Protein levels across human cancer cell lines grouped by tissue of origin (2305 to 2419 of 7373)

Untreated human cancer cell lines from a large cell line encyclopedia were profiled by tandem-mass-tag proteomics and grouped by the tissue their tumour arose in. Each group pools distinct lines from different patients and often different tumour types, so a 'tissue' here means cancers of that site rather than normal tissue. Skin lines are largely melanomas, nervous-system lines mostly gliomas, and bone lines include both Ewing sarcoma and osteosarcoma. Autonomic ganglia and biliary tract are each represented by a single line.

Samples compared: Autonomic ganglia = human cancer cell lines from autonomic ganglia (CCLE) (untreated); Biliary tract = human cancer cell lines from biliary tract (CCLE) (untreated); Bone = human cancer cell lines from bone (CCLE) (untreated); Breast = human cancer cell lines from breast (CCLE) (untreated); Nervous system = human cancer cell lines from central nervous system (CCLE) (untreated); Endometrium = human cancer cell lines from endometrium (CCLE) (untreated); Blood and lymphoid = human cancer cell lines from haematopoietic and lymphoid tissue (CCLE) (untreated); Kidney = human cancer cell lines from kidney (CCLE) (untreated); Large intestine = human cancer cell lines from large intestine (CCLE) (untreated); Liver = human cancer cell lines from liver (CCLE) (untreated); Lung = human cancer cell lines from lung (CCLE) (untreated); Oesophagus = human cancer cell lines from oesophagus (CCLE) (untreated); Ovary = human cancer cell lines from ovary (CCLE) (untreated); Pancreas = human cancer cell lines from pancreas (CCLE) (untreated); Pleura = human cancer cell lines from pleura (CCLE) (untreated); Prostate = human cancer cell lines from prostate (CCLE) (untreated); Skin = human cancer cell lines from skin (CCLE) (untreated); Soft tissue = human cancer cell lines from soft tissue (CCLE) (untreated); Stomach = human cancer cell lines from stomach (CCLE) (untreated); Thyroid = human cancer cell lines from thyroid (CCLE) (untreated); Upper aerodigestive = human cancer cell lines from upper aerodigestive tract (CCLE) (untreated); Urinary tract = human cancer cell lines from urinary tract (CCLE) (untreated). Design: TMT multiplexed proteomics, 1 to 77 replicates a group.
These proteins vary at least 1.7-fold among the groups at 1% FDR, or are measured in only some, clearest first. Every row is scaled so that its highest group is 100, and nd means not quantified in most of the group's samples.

gene_name	protein_name	Autonomic ganglia	Biliary tract	Bone	Breast	Nervous system	Endometrium	Blood and lymphoid	Kidney	Large intestine	Liver	Lung	Oesophagus	Ovary	Pancreas	Pleura	Prostate	Skin	Soft tissue	Stomach	Thyroid	Upper aerodigestive	Urinary tract
SV2A	Synaptic vesicle glycoprotein 2A	83	nd	72	18	100	18	16	11	16	22	20	15	30	18	21	12	35	62	14	16	17	42
CTSH	Pro-cathepsin H	13	100	6	17	9	15	16	10	37	14	13	17	15	26	15	31	22	6	27	14	33	17
PADI1	Protein-arginine deiminase type-1	nd	100	nd	nd	nd	12	nd	nd	nd	nd	nd	nd	nd	nd	nd	nd	nd	nd	nd	nd	nd	nd
CASP3	Caspase-3	87	22	55	60	49	54	100	60	58	47	54	44	47	49	70	52	61	58	68	72	45	38
ATP1A4	Sodium/potassium-transporting ATPase subunit alpha-4	53	66	57	70	86	86	39	71	83	72	62	87	81	74	56	73	76	56	86	90	100	72
EZH2	Histone-lysine N-methyltransferase EZH2	45	48	100	61	49	90	87	47	61	63	67	73	66	56	29	55	63	66	50	43	63	76
NF2	Merlin	33	76	51	60	89	78	42	100	43	54	45	56	62	57	17	62	65	78	57	28	59	52
SORL1	Sortilin-related receptor	20	73	16	36	26	100	28	33	62	34	37	56	43	61	18	29	28	20	54	13	60	31
HMCN1	Hemicentin-1	9	nd	100	nd	20	nd	13	12	14	15	14	16	13	nd	8	13	33	12	14	55	19	nd
DAPK1	Death-associated protein kinase 1	nd	100	79	40	44	41	29	64	34	55	34	34	56	36	54	16	36	65	32	84	73	51
MRTFA	Myocardin-related transcription factor A	25	57	51	49	35	37	100	56	36	45	38	45	36	30	26	39	39	44	41	24	35	51
INPPL1	Phosphatidylinositol 3,4,5-trisphosphate 5-phosphatase 2	35	73	30	58	55	39	78	66	48	52	53	29	67	38	100	29	62	57	69	63	35	48
ANKRD16	Ankyrin repeat domain-containing protein 16	59	47	69	51	35	34	100	52	47	45	49	47	33	35	41	79	51	32	59	49	28	40
CD70	CD70 antigen	5	4	7	6	24	4	10	100	5	6	5	4	16	5	8	nd	8	8	nd	nd	nd	8
ODF2	Outer dense fiber protein 2	65	29	96	71	63	62	100	39	68	60	65	75	64	59	47	61	56	72	57	63	89	75
SLC12A6	Solute carrier family 12 member 6	23	35	44	40	53	46	27	47	35	45	42	55	41	42	46	34	37	36	40	55	100	42
SNX21	Sorting nexin-21	43	nd	41	56	86	100	21	47	38	37	45	44	53	56	36	44	64	60	48	72	30	45
GRAMD2B	GRAM domain-containing protein 2B	nd	98	18	51	46	30	19	52	34	36	37	50	98	69	34	40	32	26	42	48	43	100
BLOC1S2	Biogenesis of lysosome-related organelles complex 1 subunit 2	47	54	46	60	53	59	100	57	60	58	56	56	51	47	40	80	55	54	54	29	50	56
CBX5	Chromobox protein homolog 5	48	45	95	56	42	70	100	39	49	53	61	59	62	48	33	70	31	47	41	27	45	65
NKX2-1	Homeobox protein Nkx-2.1	8	nd	100	nd	6	5	4	5	5	nd	9	7	8	6	7	11	nd	6	5	22	8	5
GPAT3	Glycerol-3-phosphate acyltransferase 3	21	25	35	32	100	75	27	35	41	61	54	58	59	67	38	37	65	28	44	61	41	41
PGRMC1	Membrane-associated progesterone receptor component 1	82	66	100	77	93	69	34	88	60	54	65	68	72	54	49	62	42	51	72	55	72	74
PHLDB3	Pleckstrin homology-like domain family B member 3	nd	18	26	30	30	100	19	26	25	29	25	35	33	24	24	28	27	23	38	25	41	27
NSUN6	tRNA (cytosine(72)-C(5))-methyltransferase NSUN6	95	49	42	44	38	45	100	44	62	47	45	50	44	46	35	34	44	41	55	36	36	49
DNAJC25	DnaJ homolog subfamily C member 25	nd	41	45	62	68	54	30	70	49	67	56	60	65	48	100	43	54	67	54	79	65	50
DNAJC12	DnaJ homolog subfamily C member 12	100	nd	58	24	24	16	96	30	23	24	25	17	13	20	20	59	29	16	19	7	19	16
ARHGEF11	Rho guanine nucleotide exchange factor 11	48	65	57	57	72	62	40	60	63	55	56	57	56	58	64	68	100	54	66	66	49	55
GMDS	GDP-mannose 4,6 dehydratase	24	40	34	42	36	38	54	37	100	42	35	34	35	32	33	36	42	30	57	70	31	32
LTBP1	Latent-transforming growth factor beta-binding protein 1	23	12	35	42	100	14	17	17	21	26	29	33	18	30	34	40	25	35	25	45	27	75
CSTB	Cystatin-B	34	24	29	54	35	35	100	63	69	35	46	36	38	63	52	87	88	34	62	55	68	47
GNG10	Guanine nucleotide-binding protein G(I)/G(S)/G(O) subunit gamma-10	12	25	nd	46	62	59	24	30	48	34	46	100	33	72	31	90	23	36	42	34	53	39
STXBP4	Syntaxin-binding protein 4	64	100	60	26	38	42	26	46	27	41	34	27	39	24	28	41	28	39	19	24	19	25
MARCKS	Myristoylated alanine-rich C-kinase substrate	67	58	80	83	100	39	21	79	39	99	59	90	44	38	68	61	60	11	64	48	71	66
OCRL	Inositol polyphosphate 5-phosphatase OCRL	74	93	61	82	90	65	41	86	77	65	73	55	66	71	95	90	74	63	80	95	44	100
SERPINB6	Serpin B6	39	69	28	40	59	29	22	67	56	32	45	24	39	55	59	100	51	40	69	73	26	42
GIPC1	PDZ domain-containing protein GIPC1	87	89	76	93	94	90	42	97	77	74	66	72	91	98	96	82	100	79	85	76	76	84
CASP6	Caspase-6	84	72	66	74	44	66	91	92	100	64	57	43	58	52	52	35	41	65	83	60	35	61
AGT	Angiotensinogen	nd	76	nd	nd	nd	nd	nd	nd	nd	100	nd	nd	nd	nd	nd	nd	nd	nd	nd	4	nd	nd
AK4	Adenylate kinase 4, mitochondrial	16	9	20	39	38	43	30	55	26	61	33	57	55	56	46	100	25	19	30	44	73	32
JPH1	Junctophilin-1	22	nd	100	23	16	17	13	26	37	12	31	30	30	30	47	26	21	17	30	24	33	13
TRIM25	E3 ubiquitin/ISG15 ligase TRIM25	49	60	23	59	41	36	64	69	56	44	49	40	41	50	100	47	48	47	58	85	43	56
WARS1	Tryptophan--tRNA ligase, cytoplasmic	48	21	35	48	52	50	74	36	46	34	49	36	53	39	75	42	100	49	60	80	54	58
USF1	Upstream stimulatory factor 1	54	25	67	58	41	62	100	36	51	50	51	63	56	45	24	61	44	45	51	32	59	63
BTN2A1	Butyrophilin subfamily 2 member A1	57	62	68	57	100	82	34	67	46	64	65	49	79	71	41	74	62	52	62	81	38	50
HMCES	Abasic site processing protein HMCES	33	44	48	62	31	49	100	37	62	40	54	66	48	53	33	45	47	47	56	32	44	50
MAP2	Microtubule-associated protein 2	69	24	26	33	63	23	24	29	18	29	60	72	37	24	20	100	30	26	12	23	27	16
COQ8A	Atypical kinase COQ8A, mitochondrial	48	72	53	52	32	60	76	51	100	93	56	49	49	51	31	65	55	47	73	29	33	38
TERF2IP	Telomeric repeat-binding factor 2-interacting protein 1	68	35	56	52	43	74	100	38	60	57	56	50	43	57	35	48	46	48	41	31	47	61
SVBP	Small vasohibin-binding protein	60	nd	62	38	27	34	100	26	31	41	39	31	28	33	30	33	33	43	nd	24	26	46
KIF15	Kinesin-like protein KIF15	55	37	69	57	68	65	100	43	50	47	57	57	53	38	47	47	65	78	52	75	42	53
BMF	Bcl-2-modifying factor	18	100	nd	nd	nd	nd	nd	nd	nd	nd	nd	nd	nd	nd	7	nd	nd	48	nd	4	nd	nd
UBL3	Ubiquitin-like protein 3	21	45	32	47	57	39	29	37	63	36	34	46	59	52	53	56	100	32	91	49	57	37
BACH2	Transcription regulator protein BACH2	17	21	27	nd	27	22	100	nd	27	nd	29	nd	32	21	23	24	nd	27	24	14	32	nd
GLIPR2	Golgi-associated plant pathogenesis-related protein 1	67	40	56	20	61	34	27	59	12	41	21	20	25	19	24	64	22	100	15	90	24	42
SLAIN1	SLAIN motif-containing protein 1	27	nd	91	nd	33	25	100	nd	nd	nd	nd	23	nd	nd	11	nd	nd	13	23	15	nd	nd
RBM4	RNA-binding protein 4	100	62	84	70	54	96	81	48	58	70	66	90	68	72	39	93	52	72	54	29	81	70
PHOSPHO1	Phosphoethanolamine/phosphocholine phosphatase	nd	nd	100	nd	nd	nd	nd	nd	nd	nd	nd	nd	nd	nd	3	nd	nd	nd	nd	1	nd	nd
RECQL	ATP-dependent DNA helicase Q1	23	56	27	38	62	29	53	71	43	45	52	40	36	44	74	30	63	52	49	100	43	50
FCGRT	IgG receptor FcRn large subunit p51	21	20	100	8	19	16	11	8	18	22	11	12	15	21	8	13	7	16	14	46	12	7
DNAJA2	DnaJ homolog subfamily A member 2	81	34	51	51	42	46	100	48	54	47	57	58	54	56	66	44	48	49	52	32	49	48
TSPAN4	Tetraspanin-4	nd	68	39	38	100	24	20	83	19	39	46	28	54	42	87	24	51	49	33	nd	33	34
CRKL	Crk-like protein	42	29	44	43	33	39	100	49	48	43	40	46	31	37	27	43	46	37	42	34	39	41
TRUB2	Pseudouridylate synthase TRUB2, mitochondrial	45	100	51	40	42	56	30	42	46	55	48	55	55	45	43	78	53	53	36	52	48	35
HSD17B2	17-beta-hydroxysteroid dehydrogenase type 2	nd	19	25	22	17	17	19	19	49	100	16	18	16	38	26	21	16	23	41	46	21	15
PTGES	Prostaglandin E synthase	nd	nd	18	48	34	9	9	21	17	15	36	64	19	45	nd	23	14	17	15	81	100	44
CNDP2	Cytosolic non-specific dipeptidase	53	43	33	56	36	49	87	100	50	40	42	36	32	38	50	58	51	52	58	32	32	44
PDRG1	p53 and DNA damage-regulated protein 1	56	35	54	47	37	39	100	52	52	35	46	42	39	41	38	47	44	40	61	35	31	42
AK1	Adenylate kinase isoenzyme 1	58	19	30	48	54	47	21	31	60	35	36	28	33	39	40	100	47	51	61	73	31	31
STK38	Serine/threonine-protein kinase 38	34	49	29	64	50	35	89	75	66	52	51	39	48	53	100	39	52	53	66	61	41	40
PLXNB1	Plexin-B1	30	100	39	56	64	93	31	68	61	74	42	68	72	50	26	52	43	46	58	41	67	60
GSTP1	Glutathione S-transferase P	37	38	83	32	42	77	100	24	91	19	65	93	68	60	55	15	80	48	91	51	63	57
DOLPP1	Dolichyldiphosphatase 1	nd	nd	39	46	55	43	26	34	48	nd	41	48	44	41	30	38	30	54	44	73	100	56
UBFD1	Ubiquitin domain-containing protein UBFD1	60	23	39	49	36	66	100	57	53	46	47	37	45	40	39	44	49	58	71	39	25	40
PARP10	Protein mono-ADP-ribosyltransferase PARP10	36	47	24	63	56	40	100	90	56	45	47	38	48	57	76	47	67	33	49	42	61	71
PRKCG	Protein kinase C gamma type	nd	32	49	14	41	18	13	100	25	30	18	14	35	23	49	16	13	28	22	83	13	17
CEBPG	CCAAT/enhancer-binding protein gamma	34	40	97	45	32	55	100	22	51	59	46	57	70	42	25	33	28	31	88	28	57	57
CYP4F22	Ultra-long-chain fatty acid omega-hydroxylase	nd	nd	100	nd	nd	nd	nd	3	nd	1	nd	nd	nd	nd	5	nd	nd	nd	nd	nd	nd	nd
TNNC2	Troponin C, skeletal muscle	47	nd	48	48	17	29	100	35	55	27	40	39	33	35	51	49	39	25	nd	16	39	37
DAZAP2	DAZ-associated protein 2	21	nd	32	nd	43	39	100	nd	nd	53	nd	nd	36	nd	38	88	58	35	nd	25	50	nd
PPA2	Inorganic pyrophosphatase 2, mitochondrial	66	33	33	47	26	50	46	29	56	39	43	44	47	47	30	100	31	30	40	28	39	41
WBP2	WW domain-binding protein 2	92	49	53	62	68	43	100	80	55	37	60	34	37	60	65	62	76	34	50	30	34	52
SLC25A21	Mitochondrial 2-oxodicarboxylate carrier	nd	nd	50	19	nd	nd	nd	nd	11	nd	38	46	31	22	nd	87	nd	8	13	100	21	24
ZNF8	Zinc finger protein 8	84	33	84	54	30	68	100	32	48	63	51	46	52	50	33	90	42	52	51	23	40	44
COA3	Cytochrome c oxidase assembly factor 3 homolog, mitochondrial	43	100	44	44	51	49	30	54	52	68	49	48	53	56	39	59	53	53	48	59	56	39
TCIRG1	V-type proton ATPase 116 kDa subunit a 3	20	36	21	35	46	21	28	48	27	30	29	31	28	53	100	28	41	15	31	49	46	44
RBBP8	DNA endonuclease RBBP8	62	31	49	66	35	60	70	36	41	48	44	83	52	42	24	50	35	40	52	26	100	45
HLA-A	HLA class I histocompatibility antigen, A alpha chain	22	20	29	38	97	17	45	86	33	31	47	46	26	69	51	9	60	20	44	77	58	100
RBBP8NL	RBBP8 N-terminal-like protein	nd	nd	nd	nd	nd	nd	nd	nd	20	nd	10	nd	7	nd	nd	100	nd	nd	nd	6	26	16
INPP5K	Inositol polyphosphate 5-phosphatase K	22	100	40	53	68	44	34	43	45	46	47	52	50	40	61	48	54	36	50	66	67	44
MICAL2	[F-actin]-monooxygenase MICAL2	35	48	19	29	75	41	19	87	52	46	33	28	35	37	81	31	25	54	56	100	37	75
JADE1	Protein Jade-1	100	nd	46	23	27	40	32	30	25	29	33	30	28	26	10	28	24	32	23	16	32	29
HARS2	Histidine--tRNA ligase, mitochondrial	75	100	48	44	52	40	25	48	37	45	42	37	57	42	52	41	42	37	40	52	41	48
DGKZ	Diacylglycerol kinase zeta	37	49	62	68	61	50	100	66	69	51	55	60	46	60	82	41	57	63	65	97	67	70
CPEB4	Cytoplasmic polyadenylation element-binding protein 4	100	43	38	43	39	28	26	33	28	36	34	25	35	34	38	35	52	16	34	23	32	31
SCEL	Sciellin	28	32	27	15	14	21	14	23	25	21	29	40	50	70	14	28	17	20	20	27	100	15
ICMT	Protein-S-isoprenylcysteine O-methyltransferase	33	70	83	53	80	61	33	64	46	61	60	67	76	64	56	84	65	74	57	100	76	76
ADK	Adenosine kinase	79	44	36	69	39	42	77	40	56	48	60	55	43	53	77	100	33	57	41	46	48	55
CPM	Carboxypeptidase M	10	90	19	25	51	19	17	22	13	100	36	30	36	26	14	14	31	14	14	67	33	23
GLB1L2	Beta-galactosidase-1-like protein 2	21	49	60	23	nd	30	nd	27	77	13	33	24	27	52	34	100	22	23	43	14	nd	24
C2CD2	C2 domain-containing protein 2	22	14	45	28	74	26	18	42	30	33	29	27	32	32	63	50	23	35	30	100	27	51
TANC1	Protein TANC1	77	67	47	58	77	62	36	73	64	53	52	66	60	63	100	65	99	43	84	86	63	49
SLC39A6	Zinc transporter ZIP6	76	100	42	42	51	59	24	51	33	32	42	54	37	31	52	52	50	57	38	66	40	48
TP53BP1	TP53-binding protein 1	74	68	95	59	77	100	40	57	45	53	68	68	61	59	51	72	52	90	41	63	57	86
STRBP	Spermatid perinuclear RNA-binding protein	45	50	62	65	33	100	86	36	85	71	53	83	53	55	38	90	41	47	63	38	60	57
PANX2	Pannexin-2	5	100	44	nd	26	10	3	16	6	19	nd	12	19	5	8	13	8	14	7	nd	6	14
TYMP	Thymidine phosphorylase	72	14	14	53	15	9	24	100	21	17	27	18	13	50	20	40	22	10	39	38	43	19
PPHLN1	Periphilin-1	62	42	68	49	36	66	100	42	53	49	54	68	53	49	37	55	48	51	50	34	80	63
SMPDL3A	Cyclic GMP-AMP phosphodiesterase SMPDL3A	nd	35	26	18	20	12	16	45	26	33	19	13	15	25	16	100	28	24	28	19	25	36
MT2A	Metallothionein-2	6	13	5	12	59	9	6	22	6	12	17	10	8	15	80	13	25	15	7	100	33	31
ABHD12	Lysophosphatidylserine lipase ABHD12	23	100	21	26	44	23	18	38	25	34	26	25	26	26	33	24	31	29	36	35	29	42
SKIC2	Superkiller complex protein 2	39	53	52	51	59	23	61	67	47	49	51	36	46	48	73	51	63	57	50	100	35	34
KIF11	Kinesin-like protein KIF11	46	32	73	54	39	77	100	38	49	53	51	50	55	41	28	37	50	55	37	39	36	50
ALAD	Delta-aminolevulinic acid dehydratase	50	33	62	63	64	47	89	54	62	56	48	39	41	47	76	72	85	52	48	100	43	53
AGAP3	Arf-GAP with GTPase, ANK repeat and PH domain-containing protein 3	51	100	42	52	70	52	37	67	65	53	56	47	58	52	49	68	94	56	60	61	44	49